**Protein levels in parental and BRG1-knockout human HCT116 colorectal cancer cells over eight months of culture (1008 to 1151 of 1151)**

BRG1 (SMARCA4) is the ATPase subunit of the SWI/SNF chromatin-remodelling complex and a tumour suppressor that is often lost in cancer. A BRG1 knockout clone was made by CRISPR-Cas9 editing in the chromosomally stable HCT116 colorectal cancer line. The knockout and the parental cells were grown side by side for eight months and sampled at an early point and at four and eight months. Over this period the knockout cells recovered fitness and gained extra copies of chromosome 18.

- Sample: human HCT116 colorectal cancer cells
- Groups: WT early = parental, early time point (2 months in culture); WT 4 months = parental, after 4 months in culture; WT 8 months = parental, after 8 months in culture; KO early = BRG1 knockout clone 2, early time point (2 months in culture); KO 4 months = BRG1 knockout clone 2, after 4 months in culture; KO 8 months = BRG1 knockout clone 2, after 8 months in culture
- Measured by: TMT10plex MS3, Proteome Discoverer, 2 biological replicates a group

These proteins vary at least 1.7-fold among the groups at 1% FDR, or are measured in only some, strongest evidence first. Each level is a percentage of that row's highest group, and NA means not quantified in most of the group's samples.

gene,protein name,WT early,WT 4 months,WT 8 months,KO early,KO 4 months,KO 8 months
CPA4,Carboxypeptidase A4,58,48,49,61,100,72
ADARB1,Double-stranded RNA-specific editase 1,56,40,64,88,100,75
ZC3H3,Zinc finger CCCH domain-containing protein 3,97,98,100,57,65,56
DENND2D,DENN domain-containing protein 2D,100,100,86,49,70,55
SLC12A6,Solute carrier family 12 member 6,99,100,95,56,56,61
APPL2,DCC-interacting protein 13-beta,65,63,56,100,70,62
ITGB5,Integrin beta-5,69,78,57,100,92,83
HMGN4,High mobility group nucleosome-binding domain-containing protein 4,57,61,62,100,86,79
KCTD5,BTB/POZ domain-containing protein KCTD5,70,65,54,68,86,100
CDC25C,M-phase inducer phosphatase 3,63,62,51,72,91,100
CCDC82,Coiled-coil domain-containing protein 82,54,56,53,100,89,86
TADA2B,Transcriptional adapter 2-beta,100,83,96,89,79,55
ASIC1,Acid-sensing ion channel 1,100,84,76,58,55,50
DUSP4,Dual specificity protein phosphatase 4,76,70,61,100,73,41
PPFIA3,Liprin-alpha-3,65,62,56,91,97,100
SSBP3,Single-stranded DNA-binding protein 3,67,59,59,100,69,55
TRIM36,E3 ubiquitin-protein ligase TRIM36,56,64,58,100,96,82
CCDC71L,Coiled-coil domain-containing protein 71L,64,61,58,100,83,77
COX18,"Cytochrome c oxidase assembly protein COX18, mitochondrial",96,100,88,75,61,56
CCNY,Cyclin-Y,89,100,80,63,60,51
KIAA1191,Putative monooxygenase p33MONOX,56,62,65,100,74,78
ANKRD13A,Ankyrin repeat domain-containing protein 13A,55,48,64,83,100,100
ZHX2,Zinc fingers and homeoboxes protein 2,77,91,100,59,53,56
PRKAR2B,cAMP-dependent protein kinase type II-beta regulatory subunit,65,61,57,100,92,93
UBE2L6,Ubiquitin/ISG15-conjugating enzyme E2 L6,46,46,68,100,77,73
VCAN,Versican core protein,54,59,54,43,72,100
MRPL34,Large ribosomal subunit protein bL34m,90,91,100,55,80,84
TMUB2,Transmembrane and ubiquitin-like domain-containing protein 2,69,54,58,61,82,100
CEP290,Centrosomal protein of 290 kDa,61,55,49,82,100,83
RAD51AP1,RAD51-associated protein 1,90,95,97,57,84,100
SIAE,Sialate O-acetylesterase,69,70,64,100,72,58
BACC1,BPTF-associated chromatin complex component 1,56,50,55,100,64,47
FKBP14,Peptidyl-prolyl cis-trans isomerase FKBP14,63,58,60,94,85,100
MAP3K5,Mitogen-activated protein kinase kinase kinase 5,54,57,56,100,73,64
ZNF462,Zinc finger protein 462,57,100,88,57,51,53
COQ3,"Ubiquinone biosynthesis O-methyltransferase, mitochondrial",97,100,99,57,71,75
MRPL57,Large ribosomal subunit protein mL63,86,81,100,55,83,82
Mgu,Uroporphyrinogen-III synthase,91,91,100,87,69,53
DNAJC14,DnaJ homolog subfamily C member 14,100,98,56,90,93,80
H1-4,Histone H1.4,79,100,75,81,57,49
APBB2,Amyloid beta precursor protein binding family B member 2,87,81,79,58,81,100
ACYP2,Acylphosphatase-2,72,60,56,95,100,92
H2AC21,Histone H2A type 2-B,92,82,99,100,72,43
PTPRF,Receptor-type tyrosine-protein phosphatase F,80,95,100,56,58,55
SLC25A21,Mitochondrial 2-oxodicarboxylate carrier,55,59,61,100,89,94
HLA-B,"HLA class I histocompatibility antigen, B alpha chain",52,52,52,88,92,100
SPRED2,"Sprouty-related, EVH1 domain-containing protein 2",48,64,56,100,76,64
CRELD1,Protein disulfide isomerase CRELD1,54,50,55,100,82,71
IGFBP2,Insulin-like growth factor-binding protein 2,100,91,89,52,56,66
GPAT3,Glycerol-3-phosphate acyltransferase 3,89,87,83,56,73,100
ZKSCAN8,Zinc finger protein with KRAB and SCAN domains 8,71,78,75,100,66,53
RIOX1,Ribosomal oxygenase 1,52,61,59,100,79,68
MAP3K6,Mitogen-activated protein kinase kinase kinase 6,56,51,50,100,73,67
OASL,2'-5'-oligoadenylate synthase-like protein,44,51,56,97,100,100
TTC39C,Tetratricopeptide repeat protein 39C,60,57,51,55,74,100
MRS2,"Magnesium transporter MRS2 homolog, mitochondrial",93,100,85,100,72,57
TSC22D4,TSC22 domain family protein 4,63,62,57,77,100,81
FBXL19,F-box/LRR-repeat protein 19,76,70,56,100,90,91
COL6A1,Collagen alpha-1(VI) chain,72,62,52,100,80,72
PRKAR1B,cAMP-dependent protein kinase type I-beta regulatory subunit,100,83,80,49,72,73
ARRDC1,Arrestin domain-containing protein 1,100,100,83,56,74,61
TRIB1,Tribbles homolog 1,87,71,100,63,77,48
PCMTD2,Protein-L-isoaspartate O-methyltransferase domain-containing protein 2,64,65,48,100,78,77
MYORG,Myogenesis-regulating glycosidase,70,78,57,75,100,90
ATP9A,Probable phospholipid-transporting ATPase IIA,94,100,96,62,55,56
FASTKD3,"FAST kinase domain-containing protein 3, mitochondrial",87,91,100,57,64,61
UBXN8,UBX domain-containing protein 8,100,96,96,55,67,76
ANKRD44,Serine/threonine-protein phosphatase 6 regulatory ankyrin repeat subunit B,61,57,57,100,97,86
ZFP36L2,mRNA decay activator protein ZFP36L2,100,94,96,52,63,53
ZNF503,Zinc finger protein 503,97,92,71,100,76,54
ATP11C,Phospholipid-transporting ATPase IG,99,100,81,77,66,57
MLKL,Mixed lineage kinase domain-like protein,88,86,100,54,78,99
TNFRSF10D,Tumor necrosis factor receptor superfamily member 10D,99,100,95,61,61,51
DNMT3B,DNA (cytosine-5)-methyltransferase 3B,85,96,100,54,63,67
AGA,N(4)-(beta-N-acetylglucosaminyl)-L-asparaginase,72,75,62,100,74,57
DPYSL5,Dihydropyrimidinase-related protein 5,62,59,51,100,77,86
SLCO4A1,Solute carrier organic anion transporter family member 4A1,93,92,100,56,62,61
TNFRSF6B,Tumor necrosis factor receptor superfamily member 6B,64,52,56,100,74,44
HECW1,E3 ubiquitin-protein ligase HECW1,74,69,52,56,100,80
CYP4F11,Cytochrome P450 4F11,100,87,54,72,82,57
SDC4,Syndecan-4,71,70,51,92,87,100
FCHSD1,F-BAR and double SH3 domains protein 1,64,54,64,100,84,100
BSPRY,B box and SPRY domain-containing protein,84,100,78,43,66,68
COBLL1,Cordon-bleu protein-like 1,79,100,85,57,58,57
SRR,Serine racemase,56,65,64,100,72,60
LTO1,Protein LTO1 homolog,96,100,87,57,71,78
IFT25,Intraflagellar transport protein 25 homolog,64,57,61,100,91,87
LTBP3,Latent-transforming growth factor beta-binding protein 3,100,81,77,54,74,72
WWC1,Protein KIBRA,89,93,100,57,68,89
ODC1,Ornithine decarboxylase,100,91,74,58,79,48
TIMP2,Metalloproteinase inhibitor 2,72,71,51,98,90,100
TNIK,TRAF2 and NCK-interacting protein kinase,100,95,62,52,69,60
SLC27A3,Long-chain fatty acid transport protein 3,67,66,52,98,100,81
TANGO6,Transport and Golgi organization protein 6 homolog,60,74,100,50,53,55
ANTXR1,Anthrax toxin receptor 1,86,65,53,100,79,73
ADPRH,ADP-ribosylhydrolase ARH1,50,56,64,81,100,73
CDC45,Cell division control protein 45 homolog,83,83,100,56,70,85
TCP11L1,T-complex protein 11-like protein 1,56,56,63,100,91,89
ALDOC,Fructose-bisphosphate aldolase C,74,73,100,99,55,62
PIP4P2,"Type 2 phosphatidylinositol 4,5-bisphosphate 4-phosphatase",75,63,54,83,100,84
HPCAL4,Hippocalcin-like protein 4,72,52,69,99,96,100
SLC6A6,Sodium- and chloride-dependent taurine transporter,80,69,54,81,85,100
INPP5A,Inositol polyphosphate-5-phosphatase A,69,52,63,70,71,100
FMNL2,Formin-like protein 2,100,99,83,64,57,66
CSPG4,Chondroitin sulfate proteoglycan 4,70,52,51,100,90,70
ADAT2,tRNA-specific adenosine deaminase 2,81,83,100,51,67,71
TCF7,Transcription factor 7,53,67,81,100,99,85
PIP4K2B,Phosphatidylinositol 5-phosphate 4-kinase type-2 beta,66,64,57,100,85,80
WDR45,WD repeat domain phosphoinositide-interacting protein 4,100,93,86,50,70,77
SVBP,Small vasohibin-binding protein,66,55,62,100,89,86
GNG7,Guanine nucleotide-binding protein G(I)/G(S)/G(O) subunit gamma-7,56,56,54,100,67,67
H6PD,GDH/6PGL endoplasmic bifunctional protein,59,58,54,100,75,69
ATAT1,Alpha-tubulin N-acetyltransferase 1,70,63,57,100,74,76
FBXW9,F-box/WD repeat-containing protein 9,76,73,100,51,55,51
PRELID1,"PRELI domain-containing protein 1, mitochondrial",96,100,100,57,90,97
ALKBH3,Alpha-ketoglutarate-dependent dioxygenase alkB homolog 3,100,71,65,48,63,63
R3HDM4,R3H domain-containing protein 4,100,95,88,83,76,55
FBXL2,F-box/LRR-repeat protein 2,66,52,57,100,84,81
TRMT44,Probable tRNA (uracil-O(2)-)-methyltransferase,90,92,100,57,62,53
FZD2,Frizzled-2,86,76,53,100,76,81
PLSCR3,Phospholipid scramblase 3,71,72,57,100,92,74
TRIQK,Triple QxxK/R motif-containing protein,70,72,55,100,91,64
RBKS,Ribokinase,80,70,73,100,84,55
CAMKK2,Calcium/calmodulin-dependent protein kinase kinase 2,77,100,76,78,56,55
PIGO,"GPI ethanolamine phosphate transferase 3, catalytic subunit",100,72,68,53,60,56
TICAM1,TIR domain-containing adapter molecule 1,83,74,50,88,100,95
SLC1A4,Neutral amino acid transporter A,73,74,52,100,76,73
RAB6B,Ras-related protein Rab-6B,64,71,49,85,100,98
SCD,Stearoyl-CoA desaturase,95,87,100,56,67,75
C2CD4C,C2 calcium-dependent domain-containing protein 4C,60,64,50,100,95,91
UGCG,Ceramide glucosyltransferase,55,55,70,78,79,100
ASB7,Ankyrin repeat and SOCS box protein 7,90,66,55,86,81,100
PITPNC1,Cytoplasmic phosphatidylinositol transfer protein 1,88,97,100,88,65,57
SYNE3,Nesprin-3,79,98,53,89,97,100
ZNG1A,Zinc-regulated GTPase metalloprotein activator 1A,82,86,100,53,63,68
MARK1,Serine/threonine-protein kinase MARK1,67,76,86,58,89,100
ECSIT,"Evolutionarily conserved signaling intermediate in Toll pathway, mitochondrial",68,75,100,57,65,73
PARD6B,Partitioning defective 6 homolog beta,100,86,90,57,89,88
PHC1,Polyhomeotic-like protein 1,68,73,57,100,92,80
ESCO1,N-acetyltransferase ESCO1,74,68,56,72,75,100
NPEPL1,Probable aminopeptidase NPEPL1,55,69,68,100,75,71
RPS27,Small ribosomal subunit protein eS27,91,69,100,55,62,63
XYLT2,Xylosyltransferase 2,58,100,82,65,58,66
GPN3,GPN-loop GTPase 3,92,89,100,57,69,86